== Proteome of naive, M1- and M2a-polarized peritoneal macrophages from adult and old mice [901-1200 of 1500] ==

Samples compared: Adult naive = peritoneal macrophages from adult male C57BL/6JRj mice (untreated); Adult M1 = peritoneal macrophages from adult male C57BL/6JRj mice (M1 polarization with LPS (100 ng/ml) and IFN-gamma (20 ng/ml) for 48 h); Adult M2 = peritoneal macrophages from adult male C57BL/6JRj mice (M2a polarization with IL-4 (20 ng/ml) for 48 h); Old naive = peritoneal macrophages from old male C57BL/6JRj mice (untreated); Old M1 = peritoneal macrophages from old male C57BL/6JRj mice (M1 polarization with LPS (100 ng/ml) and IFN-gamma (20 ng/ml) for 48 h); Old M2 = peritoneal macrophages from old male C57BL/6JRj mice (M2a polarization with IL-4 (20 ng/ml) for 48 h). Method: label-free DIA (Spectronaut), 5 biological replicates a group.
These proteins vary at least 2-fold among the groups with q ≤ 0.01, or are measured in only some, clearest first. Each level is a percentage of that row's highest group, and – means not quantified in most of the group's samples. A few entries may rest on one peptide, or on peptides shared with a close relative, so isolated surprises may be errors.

symbol	description	Adult naive	Adult M1	Adult M2	Old naive	Old M1	Old M2
Top1	DNA topoisomerase 1	34	100	35	60	72	77
Gmfg	Glia maturation factor gamma	88	89	32	75	100	75
Rps18	Small ribosomal subunit protein uS13	81	45	84	72	73	100
Nhsl2	NHS-like protein 2	100	43	24	75	68	51
Snx8	Sorting nexin-8	81	33	100	51	58	63
Plgrkt	Plasminogen receptor (KT)	96	49	78	100	52	86
Rab6a	Ras-related protein Rab-6A	82	100	32	53	63	60
Cdc42	Cell division control protein 42 homolog	100	38	46	36	52	59
Actl6a	Actin-like protein 6A	70	63	75	100	44	43
Ctsz	Cathepsin Z	80	34	36	100	39	52
Zfp60	Zinc finger protein 60	54	53	84	33	64	100
Trafd1	TRAF-type zinc finger domain-containing protein 1	58	74	40	46	100	42
Pepd	Xaa-Pro dipeptidase	100	40	53	83	48	62
Hck	Tyrosine-protein kinase HCK	88	65	53	54	100	42
Abhd17b	Alpha/beta hydrolase domain-containing protein 17B	33	100	31	56	22	30
Wdfy3	WD repeat and FYVE domain-containing protein 3	29	–	100	75	93	89
Rnf185	E3 ubiquitin-protein ligase RNF185	72	33	70	71	96	100
Myl12b	Myosin regulatory light chain 12B	44	100	35	42	33	31
Rps6kc1	Ribosomal protein S6 kinase delta-1	59	–	100	55	38	99
Poldip2	Polymerase delta-interacting protein 2	48	38	100	86	48	81
Cwc22	Pre-mRNA-splicing factor CWC22 homolog	100	40	63	89	39	63
Rab27b	Ras-related protein Rab-27B	98	–	100	36	24	53
Psat1	Phosphoserine aminotransferase	37	60	100	41	56	84
Nup188	Nucleoporin NUP188	98	38	100	55	64	85
Adh5	Alcohol dehydrogenase class-3	100	44	33	97	33	68
Inpp4a	Inositol polyphosphate-4-phosphatase type I A	77	35	96	88	60	100
Lgals3	Galectin-3	86	32	80	65	47	100
Idi1	Isopentenyl-diphosphate Delta-isomerase 1	63	94	100	38	37	100
Nudcd3	NudC domain-containing protein 3	100	32	48	31	48	42
Tppp3	Tubulin polymerization-promoting protein family member 3	87	100	48	75	74	42
Lrrc8a	Volume-regulated anion channel subunit LRRC8A	100	–	30	81	28	51
Malt1	Mucosa-associated lymphoid tissue lymphoma translocation protein 1 homolog	37	84	75	55	100	56
Mt-Cyb	Cytochrome b	64	–	26	100	–	66
Efhd2	EF-hand domain-containing protein D2	54	100	83	47	94	100
Mrpl10	Large ribosomal subunit protein uL10m	73	–	63	100	28	79
Crlf2	Cytokine receptor-like factor 2	75	–	87	64	32	100
Arsa	Arylsulfatase A	71	86	100	33	83	82
Tbcd	Tubulin-specific chaperone D	40	100	84	73	91	65
Hsbp1	Heat shock factor-binding protein 1	100	27	46	95	34	31
Cpped1	Serine/threonine-protein phosphatase CPPED1	52	43	100	49	75	81
Dhcr7	7-dehydrocholesterol reductase	46	68	100	37	41	93
Fbxo6	F-box only protein 6	42	87	90	49	93	100
Nfatc2	Nuclear factor of activated T-cells, cytoplasmic 2	28	–	–	100	–	30
Asb3	Ankyrin repeat and SOCS box protein 3	52	73	100	49	68	92
Lrrc25	Leucine-rich repeat-containing protein 25	48	100	94	49	78	51
Cpsf3	Cleavage and polyadenylation specificity factor subunit 3	100	63	92	98	42	63
Endog	Endonuclease G, mitochondrial	64	47	92	87	69	100
Ugp2	UTP--glucose-1-phosphate uridylyltransferase	49	100	55	51	64	46
Vti1a	Vesicle transport through interaction with t-SNAREs homolog 1A	53	82	100	37	87	72
Ndufb6	NADH dehydrogenase [ubiquinone] 1 beta subcomplex subunit 6	100	–	44	69	23	98
Atp6v0a1	V-type proton ATPase 116 kDa subunit a 1	63	46	94	60	44	100
Riox2	Ribosomal oxygenase 2	41	41	81	75	68	100
Zc3hc1	Zinc finger C3HC-type protein 1	100	54	55	74	66	43
Timm9	Mitochondrial import inner membrane translocase subunit Tim9	45	100	51	52	56	40
Akap8	A-kinase anchor protein 8	75	54	57	100	34	55
Nktr	NK-tumor recognition protein	87	47	95	86	65	100
Tppp2	Tubulin polymerization-promoting protein family member 2	40	100	86	48	85	32
Serpinb2	Plasminogen activator inhibitor 2, macrophage	55	100	54	63	92	39
Rftn1	Raftlin	77	31	100	50	50	97
Dstn	Destrin	100	56	43	70	53	50
Rpl27a	Large ribosomal subunit protein uL15	49	38	64	58	36	100
Rps6ka4	Ribosomal protein S6 kinase alpha-4	100	31	32	52	47	44
Thoc2	THO complex subunit 2	75	100	53	68	91	32
Tmem230	Transmembrane protein 230	57	83	100	49	95	80
Prdx5	Peroxiredoxin-5, mitochondrial	53	100	45	50	83	46
Arfgap3	ADP-ribosylation factor GTPase-activating protein 3	68	75	98	44	85	100
Fau	Ubiquitin-like FUBI-ribosomal protein eS30 fusion protein	28	91	65	100	58	76
Maip1	m-AAA protease-interacting protein 1, mitochondrial	90	43	87	100	96	89
Exoc6b	Exocyst complex component 6B	34	100	93	82	92	96
Afdn	Afadin	62	81	86	37	100	82
Atp5me	ATP synthase F(0) complex subunit e, mitochondrial	100	54	32	42	40	34
Hexim1	Protein HEXIM1	37	100	46	56	69	50
Pik3c3	Phosphatidylinositol 3-kinase catalytic subunit type 3	71	44	86	100	64	84
Cebpb	CCAAT/enhancer-binding protein beta	45	100	40	41	46	26
Slc9a9	Sodium/hydrogen exchanger 9	39	80	62	49	100	52
Nme3	Nucleoside diphosphate kinase 3	100	45	71	82	65	55
Cotl1	Coactosin-like protein	100	60	51	70	57	45
Samsn1	SAM domain-containing protein SAMSN-1	73	100	52	70	73	34
Pir	Pirin	75	–	–	100	–	33
Ddt	D-dopachrome decarboxylase	32	89	100	30	72	55
Uqcr11	Cytochrome b-c1 complex subunit 10	69	32	75	94	30	100
Srm	Spermidine synthase	63	58	100	48	62	89
Lpcat2	Lysophosphatidylcholine acyltransferase 2	100	67	51	63	79	45
Rpl23a	Large ribosomal subunit protein uL23	100	52	76	35	57	68
G6pc3	Glucose-6-phosphatase 3	100	–	55	72	37	71
Fblim1	Filamin-binding LIM protein 1	35	–	78	–	–	100
Rnh1	Ribonuclease inhibitor	67	47	78	78	78	100
Eny2	Transcription and mRNA export factor ENY2	100	44	66	99	63	62
Clec2d	C-type lectin domain family 2 member D	80	–	48	100	35	66
H2-Ab1	H-2 class II histocompatibility antigen, A beta chain	63	50	42	100	45	86
Hsd17b8	(3R)-3-hydroxyacyl-CoA dehydrogenase	51	100	42	78	58	47
Lamp1	Lysosome-associated membrane glycoprotein 1	46	100	46	52	85	79
Fbxl20	F-box/LRR-repeat protein 20	100	43	52	94	68	74
Tmem43	Transmembrane protein 43	66	100	49	48	70	50
Aldh1b1	Aldehyde dehydrogenase X, mitochondrial	48	78	100	51	68	95
Mpi	Mannose-6-phosphate isomerase	37	100	50	39	52	36
Ncoa3	Nuclear receptor coactivator 3	59	–	43	100	–	54
Sun2	SUN domain-containing protein 2	85	84	55	100	97	45
Dpysl2	Dihydropyrimidinase-related protein 2	74	100	46	59	83	59
Engase	Cytosolic endo-beta-N-acetylglucosaminidase	100	86	50	84	81	54
P4hb	Protein disulfide-isomerase	60	99	97	41	100	70
Ankrd13a	Ankyrin repeat domain-containing protein 13A	56	100	38	45	45	56
Dynlt1	Dynein light chain Tctex-type 1	63	75	46	70	100	50
Paics	Bifunctional phosphoribosylaminoimidazole carboxylase/phosphoribosylaminoimidazole succinocarboxamide synthetase	100	48	54	70	40	68
Il15ra	Interleukin-15 receptor subunit alpha	–	100	–	–	90	33
Ppib	Peptidyl-prolyl cis-trans isomerase B	100	58	56	39	41	48
Tifa	TRAF-interacting protein with FHA domain-containing protein A	100	88	47	67	97	54
Sumo2	Small ubiquitin-related modifier 2	100	39	48	58	43	72
Wdr82	WD repeat-containing protein 82	38	100	33	45	52	62
Rbmx	RNA-binding motif protein, X chromosome	100	36	77	91	32	37
IntS13	Integrator complex subunit 13	50	100	32	64	46	33
Man1a1	Mannosyl-oligosaccharide 1,2-alpha-mannosidase IA	44	42	100	66	50	73
Psap	Prosaposin	56	57	89	33	56	100
Prkca	Protein kinase C alpha type	27	–	53	100	69	74
Larp4b	La-related protein 4B	57	67	84	43	100	88
Wls	Protein wntless homolog	100	31	68	66	43	87
Sap130	Histone deacetylase complex subunit SAP130	97	–	62	100	90	44
Caprin1	Caprin-1	63	55	100	47	73	100
Pcbd2	Pterin-4-alpha-carbinolamine dehydratase 2	78	58	52	100	46	54
Mmrn1	Multimerin-1	62	45	80	36	42	100
Fasn	Fatty acid synthase	67	58	100	66	49	91
Ctsd	Cathepsin D	100	66	45	92	54	45
Mcl1	Induced myeloid leukemia cell differentiation protein Mcl-1 homolog	47	100	62	56	99	61
Pik3ap1	Phosphoinositide 3-kinase adapter protein 1	33	94	53	55	100	48
Paxbp1	PAX3- and PAX7-binding protein 1	100	29	56	55	51	66
Cryl1	Lambda-crystallin homolog	100	58	40	61	57	44
Hsp90b1	Endoplasmin	100	78	94	49	61	78
Kiaa0513	Uncharacterized protein KIAA0513	63	39	100	88	40	89
Zcchc8	Zinc finger CCHC domain-containing protein 8	48	86	100	68	84	66
Homer3	Homer protein homolog 3	28	77	100	34	78	71
Ehd4	EH domain-containing protein 4	76	49	72	72	52	100
Rpl31	Large ribosomal subunit protein eL31	100	54	78	85	38	91
Eepd1	Endonuclease/exonuclease/phosphatase family domain-containing protein 1	73	100	99	32	46	42
Tmem164	Transmembrane protein 164	100	–	47	45	72	66
Rpl17	Large ribosomal subunit protein uL22	100	46	87	80	61	94
Derl1	Derlin-1	100	51	48	95	59	64
Man2b2	Epididymis-specific alpha-mannosidase	58	79	100	48	40	81
Rfx2	DNA-binding protein RFX2	96	54	27	100	37	35
Lrch1	Leucine-rich repeat and calponin homology domain-containing protein 1	–	84	72	100	78	37
Ccl6	C-C motif chemokine 6	78	34	56	68	32	100
Vill	Villin-like protein	–	–	77	86	42	100
Fuom	Fucose mutarotase	45	37	84	73	69	100
Pdia5	Protein disulfide-isomerase A5	65	100	63	40	72	59
Nfam1	NFAT activation molecule 1	100	42	92	54	55	69
Cdc42bpb	Serine/threonine-protein kinase MRCK beta	56	69	65	42	100	78
Tmed9	Transmembrane emp24 domain-containing protein 9	27	77	90	76	82	100
Adgre5	Adhesion G protein-coupled receptor E5	72	51	100	83	41	68
Hnrnph2	Heterogeneous nuclear ribonucleoprotein H2	88	41	73	100	60	56
Aprt	Adenine phosphoribosyltransferase	51	48	49	100	72	40
Rac1	Ras-related C3 botulinum toxin substrate 1	100	70	42	37	51	54
Pelo	Protein pelota homolog	74	35	70	67	49	100
Cstf2t	Cleavage stimulation factor subunit 2 tau variant	100	–	82	81	34	79
Tmem192	Transmembrane protein 192	48	84	100	59	94	75
Pofut2	GDP-fucose protein O-fucosyltransferase 2	49	100	51	53	65	55
Spn	Leukosialin	34	–	–	100	–	34
Ssbp1	Single-stranded DNA-binding protein, mitochondrial	100	61	60	41	38	49
Rgs19	Regulator of G-protein signaling 19	73	42	79	100	44	54
Clptm1l	Lipid scramblase CLPTM1L	50	81	100	50	61	80
Fkbp11	Peptidyl-prolyl cis-trans isomerase FKBP11	70	73	100	39	52	84
Ptpro	Receptor-type tyrosine-protein phosphatase O	83	49	100	58	66	92
Ugt1a6	UDP-glucuronosyltransferase 1A6	67	59	49	66	100	40
Arpc2	Actin-related protein 2/3 complex subunit 2	74	100	58	63	77	50
Arrb2	Beta-arrestin-2	100	52	30	85	60	58
Hnrnpl	Heterogeneous nuclear ribonucleoprotein L	93	52	55	100	48	57
Mzb1	Marginal zone B- and B1-cell-specific protein	37	43	30	100	37	28
Fli1	Friend leukemia integration 1 transcription factor	62	100	49	85	54	36
Ppwd1	Peptidylprolyl isomerase domain and WD repeat-containing protein 1	69	30	71	100	50	70
Bud31	Protein BUD31 homolog	74	51	41	100	42	51
Itgb7	Integrin beta-7	29	35	–	94	100	–
Dpp4	Dipeptidyl peptidase 4	80	82	39	100	56	51
Pde2a	cGMP-dependent 3',5'-cyclic phosphodiesterase	100	72	46	70	60	51
Tmem51	Transmembrane protein 51	100	–	34	96	–	74
Mrps35	Small ribosomal subunit protein mS35	42	–	74	98	–	100
Mtfr1l	Mitochondrial fission regulator 1-like	94	44	66	100	42	77
Trap1	Heat shock protein 75 kDa, mitochondrial	80	49	100	62	59	80
Kifap3	Kinesin-associated protein 3	42	–	100	41	98	74
Sart1	U4/U6.U5 tri-snRNP-associated protein 1	56	100	62	44	57	28
Snrpc	U1 small nuclear ribonucleoprotein C	41	51	32	100	37	31
Mdh1	Malate dehydrogenase, cytoplasmic	95	43	61	100	47	53
Tmem256	Transmembrane protein 256	93	100	42	40	61	49
Rigi	Antiviral innate immune response receptor RIG-I	85	100	51	80	94	49
Tlr2	Toll-like receptor 2	100	72	49	47	61	37
Ap5m1	AP-5 complex subunit mu-1	98	–	36	100	–	89
Piezo1	Piezo-type mechanosensitive ion channel component 1	61	–	85	69	38	100
Rps4x	Small ribosomal subunit protein eS4	69	48	79	69	59	100
Prmt3	Protein arginine N-methyltransferase 3	39	–	72	40	43	100
Scoc	Short coiled-coil protein	96	33	60	100	76	65
Dtymk	Thymidylate kinase	65	–	55	100	32	72
Lilrb4a	Leukocyte immunoglobulin-like receptor subfamily B member 4A	41	100	90	42	82	65
Atxn10	Ataxin-10	68	31	100	52	58	85
Rhoc	Rho-related GTP-binding protein RhoC	43	95	81	52	100	96
Arf4	ADP-ribosylation factor 4	100	31	29	56	41	46
Golga4	Golgin subfamily A member 4	98	39	85	66	61	100
Csnk2b	Casein kinase II subunit beta	32	93	72	47	100	99
Mrpl2	Large ribosomal subunit protein uL2m	–	–	100	74	36	92
Atp2a2	Sarcoplasmic/endoplasmic reticulum calcium ATPase 2	81	77	86	48	78	100
Ganc	Neutral alpha-glucosidase C	63	50	37	100	45	40
Snu13	NHP2-like protein 1	69	73	62	100	42	69
Vrk2	Serine/threonine-protein kinase VRK2	44	70	100	52	86	70
Alg5	Dolichyl-phosphate beta-glucosyltransferase	32	100	67	35	90	37
Inpp5f	Phosphatidylinositide phosphatase SAC2	77	–	38	41	–	100
Ubl5	Ubiquitin-like protein 5	100	60	36	68	45	52
Derl2	Derlin-2	47	87	100	48	97	95
Osbpl8	Oxysterol-binding protein-related protein 8	84	66	81	50	100	85
Tmem258	Dolichyl-diphosphooligosaccharide--protein glycosyltransferase subunit TMEM258	100	45	77	86	48	59
Tm6sf1	Transmembrane 6 superfamily member 1	100	29	52	86	67	62
Gpi	Glucose-6-phosphate isomerase	46	100	49	49	89	45
Ly6e	Lymphocyte antigen 6E	59	100	41	94	97	54
Retreg3	Reticulophagy regulator 3	29	100	83	41	61	55
Cntln	Centlein	88	100	79	44	95	66
Ttc33	Tetratricopeptide repeat protein 33	79	67	56	100	85	38
Ywhaz	14-3-3 protein zeta/delta	63	100	43	69	61	64
Ptprcap	Protein tyrosine phosphatase receptor type C-associated protein	36	–	40	100	–	–
Tmem165	Putative divalent cation/proton antiporter TMEM165	100	40	52	45	48	46
Brix1	Ribosome biogenesis protein BRX1 homolog	100	46	64	89	53	39
Cwf19l1	CWF19-like protein 1	76	100	31	80	83	61
Sipa1	Signal-induced proliferation-associated protein 1	62	39	60	100	48	64
Plin2	Perilipin-2	54	51	31	36	100	57
Hmgb2	High mobility group protein B2	57	68	39	100	45	40
Got1	Aspartate aminotransferase, cytoplasmic	47	51	100	55	53	83
Dnase2	Deoxyribonuclease-2-alpha	42	–	54	35	38	100
Bach1	Transcription regulator protein BACH1	41	–	68	76	–	100
Sirpa	Tyrosine-protein phosphatase non-receptor type substrate 1	100	38	51	46	55	53
Renbp	N-acylglucosamine 2-epimerase	77	37	81	95	54	100
Rpl34	Large ribosomal subunit protein eL34	85	49	58	64	42	100
Mri1	Methylthioribose-1-phosphate isomerase	61	58	66	100	48	68
Tmem214	Transmembrane protein 214	71	85	100	41	72	97
Hrg	Histidine-rich glycoprotein	32	–	–	100	97	74
Ncbp2	Nuclear cap-binding protein subunit 2	79	63	42	100	38	38
Lap3	Cytosol aminopeptidase	47	88	100	46	50	79
Lrrc8d	Volume-regulated anion channel subunit LRRC8D	42	61	47	57	100	62
Tnfrsf1b	Tumor necrosis factor receptor superfamily member 1B	31	35	36	40	100	58
Inpp5k	Inositol polyphosphate 5-phosphatase K	47	56	53	100	60	51
Khdrbs1	KH domain-containing, RNA-binding, signal transduction-associated protein 1	38	80	100	50	69	48
Yme1l1	ATP-dependent zinc metalloprotease YME1L1	45	74	100	51	77	93
Paip1	Polyadenylate-binding protein-interacting protein 1	100	33	48	57	61	47
Tlr7	Toll-like receptor 7	100	64	45	64	67	44
Syap1	Synapse-associated protein 1	69	100	65	49	88	75
Rpl19	Large ribosomal subunit protein eL19	88	58	100	39	59	63
Htatsf1	17S U2 SnRNP complex component HTATSF1	96	100	61	39	31	62
Mrpl15	Large ribosomal subunit protein uL15m	100	–	42	85	–	66
Riok3	Serine/threonine-protein kinase RIO3	34	100	61	63	77	59
Tomm5	Mitochondrial import receptor subunit TOM5 homolog	97	40	96	64	46	100
H2-T23	H-2 class I histocompatibility antigen, D-37 alpha chain	32	62	66	43	100	55
Wdr7	WD repeat-containing protein 7	45	47	100	47	47	71
Rps8	Small ribosomal subunit protein eS8	85	68	63	91	42	100
Parp9	Protein mono-ADP-ribosyltransferase PARP9	43	95	51	47	100	43
Actg1	Actin, cytoplasmic 2	52	–	48	80	38	100
Adissp	Adipose-secreted signaling protein	35	79	69	40	100	48
Cd48	CD48 antigen	93	100	77	96	41	81
Ddah2	Putative hydrolase DDAH2	85	63	52	100	55	38
Adam15	Disintegrin and metalloproteinase domain-containing protein 15	60	43	82	100	39	100
Gtpbp3	5-taurinomethyluridine-[tRNA] synthase subunit GTPB3, mitochondrial	60	–	34	100	–	55
Coq9	Ubiquinone biosynthesis protein COQ9, mitochondrial	36	100	34	49	69	38
Rnaseh2b	Ribonuclease H2 subunit B	100	43	81	65	56	68
Vsir	V-type immunoglobulin domain-containing suppressor of T-cell activation	78	100	63	75	85	33
Golga3	Golgin subfamily A member 3	58	68	83	44	100	96
Pirb	Paired immunoglobulin-like receptor B	49	82	59	47	100	64
Fut11	GDP-fucose protein O-fucosyltransferase 4	91	79	100	64	41	96
Lgmn	Legumain	74	49	72	100	40	71
F13a1	Coagulation factor XIII A chain	97	84	43	100	96	66
Zc3h15	Zinc finger CCCH domain-containing protein 15	70	100	34	42	50	40
Rgs10	Regulator of G-protein signaling 10	100	53	56	40	52	65
Psmd8	26S proteasome non-ATPase regulatory subunit 8	44	81	45	46	100	49
Rpl24	Large ribosomal subunit protein eL24	60	33	52	66	31	100
Ufc1	Ubiquitin-fold modifier-conjugating enzyme 1	100	37	92	65	68	67
Nif3l1	NIF3-like protein 1	59	100	79	78	34	73
Fabp3	Fatty acid-binding protein, heart	77	64	100	32	63	67
Pgk2	Phosphoglycerate kinase 2	31	77	44	34	100	54
Pon3	Serum paraoxonase/lactonase 3	46	100	59	45	62	60
Nubp2	Cytosolic Fe-S cluster assembly factor NUBP2	92	37	93	77	61	100
Hps4	BLOC-3 complex member HPS4	74	73	100	49	74	95
Ndufc2	NADH dehydrogenase [ubiquinone] 1 subunit C2	92	37	51	100	38	55
Bub3	Mitotic checkpoint protein BUB3	100	48	69	99	65	71
Abr	Active breakpoint cluster region-related protein	48	98	78	49	100	57
Mtnd5	NADH-ubiquinone oxidoreductase chain 5	100	58	67	92	36	75
Hars2	Histidine--tRNA ligase, mitochondrial	59	40	80	100	92	80
Msmo1	Methylsterol monooxygenase 1	–	–	87	–	43	100
Pgd	6-phosphogluconate dehydrogenase, decarboxylating	100	52	44	48	65	69
Tubb2a	Tubulin beta-2A chain	36	100	86	35	51	90
Rpa1	Replication protein A 70 kDa DNA-binding subunit	82	80	40	100	60	57
Lmbrd2	G-protein coupled receptor-associated protein LMBRD2	33	–	68	–	–	100
Txlna	Alpha-taxilin	69	43	66	65	67	100
Ncbp3	Nuclear cap-binding protein subunit 3	98	–	49	100	50	42
Znfx1	NFX1-type zinc finger-containing protein 1	50	62	36	52	100	55
Gale	UDP-glucose 4-epimerase	58	37	100	74	58	96
Gns	N-acetylglucosamine-6-sulfatase	47	100	57	40	82	72
Sf3a2	Splicing factor 3A subunit 2	100	50	60	88	56	47
Ints14	Integrator complex subunit 14	100	48	89	77	44	62
Lman2l	VIP36-like protein	49	100	52	48	36	55
Plxdc2	Plexin domain-containing protein 2	100	75	77	93	49	59
Ppp1r12c	Protein phosphatase 1 regulatory subunit 12C	59	82	76	45	100	90
Ppip5k2	Inositol hexakisphosphate and diphosphoinositol-pentakisphosphate kinase 2	100	40	68	91	56	68
Ctsb	Cathepsin B	71	55	75	76	37	100
Coa3	Cytochrome c oxidase assembly factor 3 homolog, mitochondrial	74	50	94	37	100	73
Acyp1	Acylphosphatase-1	79	60	43	100	53	52
Cd180	CD180 antigen	75	73	47	85	100	64
Lrrc57	Leucine-rich repeat-containing protein 57	97	48	75	86	100	97
Erp29	Endoplasmic reticulum resident protein 29	58	76	100	46	73	79
Tubal3	Tubulin alpha chain-like 3	62	–	22	100	26	39